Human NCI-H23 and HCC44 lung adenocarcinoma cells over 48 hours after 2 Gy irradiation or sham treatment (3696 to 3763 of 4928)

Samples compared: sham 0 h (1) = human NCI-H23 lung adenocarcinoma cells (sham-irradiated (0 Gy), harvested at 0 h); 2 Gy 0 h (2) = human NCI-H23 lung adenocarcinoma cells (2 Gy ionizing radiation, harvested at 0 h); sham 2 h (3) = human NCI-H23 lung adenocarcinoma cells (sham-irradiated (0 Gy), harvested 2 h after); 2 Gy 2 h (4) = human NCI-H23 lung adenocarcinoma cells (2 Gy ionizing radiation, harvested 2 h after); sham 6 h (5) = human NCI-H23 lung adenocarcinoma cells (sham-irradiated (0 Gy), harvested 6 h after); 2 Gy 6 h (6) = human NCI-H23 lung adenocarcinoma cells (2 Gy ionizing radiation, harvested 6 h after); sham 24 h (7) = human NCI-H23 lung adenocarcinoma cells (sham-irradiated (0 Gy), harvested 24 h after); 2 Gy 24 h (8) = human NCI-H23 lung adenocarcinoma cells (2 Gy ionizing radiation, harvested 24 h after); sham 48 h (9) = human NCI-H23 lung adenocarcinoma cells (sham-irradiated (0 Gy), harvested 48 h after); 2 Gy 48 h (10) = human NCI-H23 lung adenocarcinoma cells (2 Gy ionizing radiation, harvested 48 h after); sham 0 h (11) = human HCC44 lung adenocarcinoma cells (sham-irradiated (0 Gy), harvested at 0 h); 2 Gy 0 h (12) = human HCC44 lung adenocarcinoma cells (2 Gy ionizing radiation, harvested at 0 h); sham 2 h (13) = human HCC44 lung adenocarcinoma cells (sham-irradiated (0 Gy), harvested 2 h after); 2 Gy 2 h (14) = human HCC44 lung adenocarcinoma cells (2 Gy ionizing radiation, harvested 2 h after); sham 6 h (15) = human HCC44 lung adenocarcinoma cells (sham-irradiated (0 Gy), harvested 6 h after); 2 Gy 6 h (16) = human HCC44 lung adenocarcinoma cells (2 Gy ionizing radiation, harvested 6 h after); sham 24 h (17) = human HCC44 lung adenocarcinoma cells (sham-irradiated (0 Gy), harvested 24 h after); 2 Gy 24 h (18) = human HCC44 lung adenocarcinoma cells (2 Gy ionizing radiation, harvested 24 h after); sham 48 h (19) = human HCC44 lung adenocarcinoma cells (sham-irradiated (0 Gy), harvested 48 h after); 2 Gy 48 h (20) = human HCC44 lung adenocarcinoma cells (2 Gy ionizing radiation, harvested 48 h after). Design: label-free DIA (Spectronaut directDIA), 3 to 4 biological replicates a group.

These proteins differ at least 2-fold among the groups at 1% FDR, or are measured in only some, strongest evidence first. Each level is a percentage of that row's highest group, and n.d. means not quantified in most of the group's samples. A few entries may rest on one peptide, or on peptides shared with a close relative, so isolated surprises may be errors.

| Symbol | Protein | sham 0 h (1) | 2 Gy 0 h (2) | sham 2 h (3) | 2 Gy 2 h (4) | sham 6 h (5) | 2 Gy 6 h (6) | sham 24 h (7) | 2 Gy 24 h (8) | sham 48 h (9) | 2 Gy 48 h (10) | sham 0 h (11) | 2 Gy 0 h (12) | sham 2 h (13) | 2 Gy 2 h (14) | sham 6 h (15) | 2 Gy 6 h (16) | sham 24 h (17) | 2 Gy 24 h (18) | sham 48 h (19) | 2 Gy 48 h (20) |
| --- | --- | --- | --- | --- | --- | --- | --- | --- | --- | --- | --- | --- | --- | --- | --- | --- | --- | --- | --- | --- | --- |
| FXYD5 | FXYD domain-containing ion transport regulator 5 | n.d. | n.d. | n.d. | n.d. | n.d. | n.d. | n.d. | n.d. | n.d. | n.d. | 58 | n.d. | 100 | 79 | 36 | 53 | 42 | 32 | 41 | 21 |
| MATR3 | Matrin-3 | 100 | 58 | 32 | 44 | 48 | 41 | 49 | 30 | 30 | 18 | 59 | 81 | 40 | 49 | 51 | 37 | 38 | 61 | 35 | 41 |
| RPA2 | Replication protein A 32 kDa subunit | 67 | 63 | 100 | 89 | 84 | 96 | 87 | 95 | 97 | 100 | 47 | 51 | 75 | 74 | 80 | 80 | 66 | 58 | 59 | 42 |
| LIFR | Leukemia inhibitory factor receptor | 59 | 67 | 45 | 46 | 71 | 54 | 60 | 65 | 55 | 100 | 82 | 17 | 48 | 54 | 71 | 50 | 59 | 56 | 76 | 29 |
| TMEM104 | Transmembrane protein 104 | 69 | 65 | 51 | 68 | 53 | 52 | 54 | 42 | 39 | 42 | 100 | 88 | 74 | 78 | 80 | 83 | 70 | 70 | 72 | 70 |
| ST13 | Hsc70-interacting protein | 61 | 64 | 90 | 71 | 64 | 87 | 85 | 86 | 84 | 100 | 39 | 42 | 40 | 44 | 46 | 37 | 61 | 37 | 62 | 38 |
| EPHA2 | Ephrin type-A receptor 2 | 90 | 100 | 70 | 76 | 89 | 78 | 67 | 69 | 74 | 69 | 64 | 63 | 53 | 63 | 54 | 57 | 46 | 51 | 48 | 49 |
| MRPL20 | Large ribosomal subunit protein bL20m | 81 | 81 | 61 | 78 | 75 | 58 | 58 | 61 | 50 | 45 | 100 | 100 | 93 | 89 | 86 | 97 | 80 | 89 | 87 | 85 |
| CHTOP | Chromatin target of PRMT1 protein | 100 | 48 | 46 | 43 | 50 | 45 | 61 | 44 | 35 | 30 | 27 | 36 | 24 | 29 | 36 | 22 | 32 | 41 | 30 | 35 |
| ZDHHC12 | Palmitoyltransferase ZDHHC12 | 100 | 82 | 62 | 72 | 62 | 65 | 68 | 54 | 42 | 42 | 78 | 71 | 62 | 42 | 60 | 61 | 54 | 59 | 22 | 37 |
| EPGN | Epigen | 69 | 97 | 76 | 57 | 60 | 67 | 70 | 60 | 42 | 37 | 100 | 79 | 79 | 87 | 80 | 71 | 28 | 41 | n.d. | n.d. |
| TBC1D10B | TBC1 domain family member 10B | 57 | 66 | 46 | 58 | 62 | 51 | 58 | 54 | 61 | 48 | 82 | 86 | 77 | 80 | 79 | 91 | 86 | 100 | 79 | 100 |
| GULP1 | PTB domain-containing engulfment adapter protein 1 | 95 | 100 | 67 | 93 | 93 | 85 | 85 | 85 | 61 | 58 | 57 | 55 | 53 | 72 | 45 | 44 | 48 | 56 | 32 | 47 |
| CHMP3 | Charged multivesicular body protein 3 | 75 | 91 | 98 | 74 | 86 | 83 | 79 | 87 | 86 | 100 | 52 | 50 | 43 | 47 | 49 | 45 | 57 | 44 | 44 | 39 |
| USP47 | Ubiquitin carboxyl-terminal hydrolase 47 | 52 | 50 | 57 | 58 | 56 | 64 | 75 | 84 | 87 | 100 | 40 | 39 | 36 | 33 | 44 | 38 | 52 | 35 | 36 | 33 |
| COX7A2L | Cytochrome c oxidase subunit 7A2-like, mitochondrial | 86 | 100 | 73 | 81 | 96 | 70 | 62 | 63 | 38 | 47 | 73 | 51 | 67 | 83 | 70 | 75 | 62 | 72 | 65 | 63 |
| AMN1 | Protein AMN1 homolog | 26 | 22 | 26 | 37 | 22 | 37 | 45 | 60 | 100 | 68 | n.d. | n.d. | n.d. | n.d. | n.d. | n.d. | n.d. | n.d. | n.d. | n.d. |
| DOHH | Deoxyhypusine hydroxylase | 64 | 72 | 100 | 74 | 68 | 91 | 76 | 84 | 69 | 70 | 38 | 31 | 38 | 36 | 43 | 37 | 60 | 38 | 48 | 32 |
| CLCN3 | H(+)/Cl(-) exchange transporter 3 | 69 | 65 | 53 | 71 | 59 | 55 | 45 | 57 | 61 | 56 | 94 | 100 | 89 | 80 | 83 | 84 | 78 | 85 | 86 | 83 |
| NEK3 | Serine/threonine-protein kinase Nek3 | 52 | 77 | 50 | 64 | 71 | 79 | 76 | 97 | 82 | 100 | 34 | 47 | 41 | 40 | 38 | 41 | 35 | 22 | 24 | 15 |
| CCDC91 | Coiled-coil domain-containing protein 91 | 30 | 49 | 51 | 45 | 46 | 54 | 61 | 68 | 78 | 100 | 40 | 45 | 34 | 41 | 32 | 43 | 66 | 38 | 73 | 63 |
| LMNB1 | Lamin-B1 | 100 | 55 | 39 | 39 | 34 | 31 | 50 | 35 | 26 | 18 | 57 | 71 | 27 | 28 | 48 | 28 | 32 | 43 | 32 | 35 |
| VARS1 | Valine--tRNA ligase | 53 | 55 | 68 | 75 | 62 | 77 | 76 | 86 | 100 | 85 | 42 | 41 | 62 | 53 | 45 | 48 | 64 | 40 | 56 | 44 |
| KDELR3 | ER lumen protein-retaining receptor 3 | 56 | 61 | 39 | 50 | 57 | 45 | 53 | 51 | 68 | 49 | 100 | 90 | 89 | 83 | 83 | 79 | 76 | 88 | 68 | 83 |
| PSMD14 | 26S proteasome non-ATPase regulatory subunit 14 | 58 | 53 | 73 | 82 | 66 | 83 | 81 | 98 | 94 | 100 | 39 | 39 | 60 | 54 | 48 | 51 | 62 | 36 | 43 | 34 |
| TOP3B | DNA topoisomerase 3-beta-1 | 43 | 53 | 47 | 68 | 54 | 47 | 52 | 50 | 62 | 53 | 84 | 83 | 100 | 73 | 81 | 91 | 73 | 91 | 62 | 88 |
| CENPF | Centromere protein F | 58 | 57 | 53 | 52 | 55 | 67 | 52 | 100 | 42 | 62 | 35 | 39 | 40 | 42 | 37 | 61 | 36 | 52 | 38 | 40 |
| GCNT2 | N-acetyllactosaminide beta-1,6-N-acetylglucosaminyl-transferase | n.d. | n.d. | n.d. | n.d. | n.d. | n.d. | n.d. | n.d. | n.d. | 20 | 100 | 83 | 75 | 71 | 60 | 70 | 63 | 69 | 73 | 72 |
| HIP1 | Huntingtin-interacting protein 1 | 47 | 51 | 39 | 37 | 36 | 38 | 46 | 46 | 43 | 37 | 73 | 74 | 52 | 78 | 80 | 72 | 75 | 100 | 51 | 53 |
| DLG5 | Disks large homolog 5 | 54 | 51 | 51 | 69 | 56 | 51 | 57 | 59 | 49 | 42 | 92 | 70 | 100 | 95 | 75 | 94 | 67 | 84 | 60 | 76 |
| FMOD | Fibromodulin | 40 | 37 | 29 | 19 | 34 | 38 | 34 | 34 | 19 | 100 | 92 | 33 | 44 | 38 | 61 | 54 | 25 | 34 | 33 | 24 |
| NSMCE4A | Non-structural maintenance of chromosomes element 4 homolog A | 60 | 43 | 48 | 41 | 59 | 40 | 34 | 41 | 34 | 30 | 77 | 62 | 91 | 67 | 93 | 93 | 72 | 100 | 79 | 69 |
| TRAK2 | Trafficking kinesin-binding protein 2 | n.d. | 50 | 79 | 67 | 78 | 79 | 68 | 100 | 82 | n.d. | n.d. | n.d. | n.d. | n.d. | n.d. | n.d. | n.d. | 17 | n.d. | n.d. |
| DERL1 | Derlin-1 | 80 | 71 | 57 | 66 | 73 | 60 | 51 | 54 | 53 | 46 | 100 | 86 | 89 | 78 | 84 | 81 | 68 | 82 | 59 | 83 |
| SPRYD4 | SPRY domain-containing protein 4 | 100 | 99 | 70 | 75 | 91 | 82 | 69 | 72 | 72 | 64 | 46 | 48 | 47 | 55 | 50 | 46 | 51 | 58 | 58 | 68 |
| RELL1 | RELT-like protein 1 | 65 | 71 | 54 | 59 | 55 | 48 | 52 | 45 | 54 | 48 | 92 | 98 | 67 | 85 | 87 | 89 | 81 | 88 | 100 | 72 |
| LDB1 | LIM domain-binding protein 1 | 57 | 44 | 66 | 41 | 42 | 47 | 58 | 33 | 43 | 34 | 60 | 62 | 63 | 69 | 65 | 64 | 67 | 84 | 100 | 100 |
| CCDC43 | Coiled-coil domain-containing protein 43 | 65 | 80 | 93 | 67 | 65 | 95 | 92 | 85 | 85 | 100 | 40 | 47 | 57 | 58 | 50 | 49 | 83 | 56 | 81 | 58 |
| MRPS34 | Small ribosomal subunit protein mS34 | 81 | 81 | 53 | 68 | 80 | 60 | 58 | 55 | 62 | 47 | 97 | 91 | 76 | 75 | 78 | 79 | 76 | 93 | 78 | 100 |
| YES1 | Tyrosine-protein kinase Yes | 65 | 64 | 48 | 61 | 66 | 54 | 53 | 53 | 51 | 48 | 81 | 88 | 72 | 75 | 76 | 76 | 81 | 95 | 80 | 100 |
| RNF7 | RING-box protein 2 | 60 | 69 | 76 | 88 | 70 | 100 | 92 | 100 | 88 | 100 | 40 | 47 | 64 | 61 | 57 | 51 | 65 | 54 | 53 | 51 |
| JOSD1 | Josephin-1 | 48 | 49 | 38 | 45 | 31 | 39 | 50 | 48 | 62 | 58 | 74 | 66 | 49 | 72 | 78 | 83 | 64 | 100 | 93 | 74 |
| MRPL43 | Large ribosomal subunit protein mL43 | 61 | 61 | 55 | 49 | 51 | 48 | 51 | 44 | 42 | 41 | 75 | 78 | 57 | 65 | 67 | 63 | 68 | 71 | 100 | 73 |
| SH2D4A | SH2 domain-containing protein 4A | 56 | 51 | 52 | 75 | 60 | 65 | 58 | 56 | 43 | 42 | 90 | 87 | 91 | 73 | 81 | 82 | 89 | 90 | 94 | 100 |
| ADAM15 | Disintegrin and metalloproteinase domain-containing protein 15 | 95 | 100 | 80 | 78 | 93 | 86 | 89 | 86 | 98 | 85 | 54 | 51 | 44 | 48 | 51 | 50 | 50 | 54 | 62 | 71 |
| DCTN5 | Dynactin subunit 5 | 74 | 67 | 91 | 91 | 70 | 85 | 100 | 97 | 97 | 100 | 58 | 47 | 62 | 58 | 65 | 59 | 64 | 58 | 57 | 60 |
| NDUFB11 | NADH dehydrogenase [ubiquinone] 1 beta subcomplex subunit 11, mitochondrial | 57 | 73 | 52 | 45 | 45 | 52 | 42 | 43 | 34 | 33 | 80 | 73 | 59 | 76 | 72 | 62 | 88 | 100 | 82 | 76 |
| NSFL1C | NSFL1 cofactor p47 | 66 | 70 | 97 | 73 | 69 | 95 | 93 | 88 | 87 | 100 | 50 | 51 | 43 | 52 | 54 | 48 | 65 | 39 | 61 | 39 |
| SLK | STE20-like serine/threonine-protein kinase | 60 | 55 | 77 | 71 | 67 | 80 | 82 | 90 | 100 | 95 | 43 | 42 | 63 | 51 | 53 | 54 | 67 | 48 | 46 | 45 |
| BRD4 | Bromodomain-containing protein 4 | 100 | 53 | 47 | 38 | 36 | 46 | 53 | 34 | 29 | 24 | 83 | 79 | 58 | 63 | 78 | 60 | 46 | 76 | 41 | 31 |
| SLC43A1 | Large neutral amino acids transporter small subunit 3 | n.d. | n.d. | n.d. | n.d. | n.d. | n.d. | n.d. | n.d. | n.d. | n.d. | 77 | 49 | 61 | 57 | 47 | 50 | 93 | 78 | 100 | 100 |
| TRMT61B | tRNA (adenine(58)-N(1))-methyltransferase, mitochondrial | 64 | 60 | 49 | 48 | 54 | 50 | 53 | 52 | 56 | 51 | 79 | 68 | 71 | 69 | 65 | 78 | 74 | 80 | 91 | 100 |
| MBOAT1 | Membrane-bound glycerophospholipid O-acyltransferase 1 | 100 | 98 | 75 | 76 | 91 | 90 | 78 | 78 | 75 | 86 | 54 | n.d. | 43 | 56 | 48 | 48 | 34 | 37 | 52 | 44 |
| TAGLN3 | Transgelin-3 | 73 | 79 | 100 | 60 | 58 | 90 | 75 | 87 | 77 | 94 | 34 | 57 | 24 | 39 | 41 | 38 | 39 | 25 | 54 | 24 |
| CCDC61 | Centrosomal protein CCDC61 | n.d. | n.d. | 28 | 42 | n.d. | 40 | 26 | 22 | 20 | n.d. | 100 | 67 | 79 | 52 | 73 | 69 | 53 | 96 | 69 | 79 |
| GMPPA | Mannose-1-phosphate guanylyltransferase regulatory subunit alpha | 64 | 57 | 74 | 78 | 73 | 85 | 82 | 100 | 89 | 83 | 43 | 44 | 41 | 41 | 42 | 45 | 69 | 34 | 48 | 35 |
| LAS1L | Ribosomal biogenesis protein LAS1L | 100 | 90 | 90 | 81 | 88 | 88 | 96 | 81 | 71 | 64 | 52 | 57 | 47 | 51 | 59 | 36 | 60 | 64 | 53 | 57 |
| CDAN1 | Codanin-1 | 63 | 83 | 82 | 85 | 85 | 100 | 76 | 100 | 99 | 90 | 26 | 37 | 43 | 37 | n.d. | 39 | 53 | 38 | 56 | 44 |
| TGIF1 | Homeobox protein TGIF1 | 98 | 100 | 98 | 74 | 92 | 88 | 91 | 74 | 89 | 93 | 53 | 49 | 46 | 61 | 64 | 62 | 57 | 60 | 80 | 62 |
| FBXW9 | F-box/WD repeat-containing protein 9 | n.d. | n.d. | 18 | 34 | n.d. | 49 | n.d. | 57 | 20 | 36 | 51 | n.d. | 48 | 41 | 56 | 50 | 63 | 65 | 58 | 100 |
| YIPF5 | Protein YIPF5 | 70 | 54 | 49 | 51 | 49 | 56 | 41 | 41 | 50 | 47 | 94 | 93 | 82 | 93 | 100 | 92 | 72 | 73 | 75 | 70 |
| OXLD1 | Oxidoreductase-like domain-containing protein 1 | 67 | 86 | 69 | 40 | 51 | 63 | 64 | 60 | 76 | 79 | 37 | 36 | 35 | 53 | 46 | 40 | 60 | 59 | 100 | 72 |
| FBXL15 | F-box/LRR-repeat protein 15 | 39 | 42 | 61 | 70 | 16 | 59 | 85 | 98 | 84 | 100 | n.d. | n.d. | 27 | 44 | 30 | n.d. | 55 | n.d. | 33 | n.d. |
| PPP2R1B | Serine/threonine-protein phosphatase 2A 65 kDa regulatory subunit A beta isoform | 85 | 83 | 92 | 89 | 82 | 100 | 94 | 96 | 84 | 89 | 48 | 40 | 52 | 50 | 45 | 46 | 58 | 41 | 43 | 41 |
| WDR33 | pre-mRNA 3' end processing protein WDR33 | 100 | 53 | 42 | 36 | 49 | 49 | 70 | 33 | 33 | 22 | 43 | 48 | 27 | 32 | 36 | 27 | 26 | 37 | 29 | 37 |
| TRAPPC4 | Trafficking protein particle complex subunit 4 | 73 | 73 | 81 | 88 | 83 | 87 | 82 | 95 | 91 | 100 | 46 | 53 | 71 | 61 | 62 | 60 | 66 | 54 | 65 | 60 |
| PHLDA1 | Pleckstrin homology-like domain family A member 1 | 51 | 51 | 44 | 54 | 54 | 52 | 46 | 52 | 71 | 58 | 98 | 100 | 81 | 79 | 80 | 77 | 79 | 86 | 76 | 92 |
| SQOR | Sulfide:quinone oxidoreductase, mitochondrial | 98 | 100 | 70 | 78 | 91 | 77 | 69 | 75 | 97 | 78 | 77 | 70 | 64 | 72 | 58 | 62 | 49 | 59 | 51 | 61 |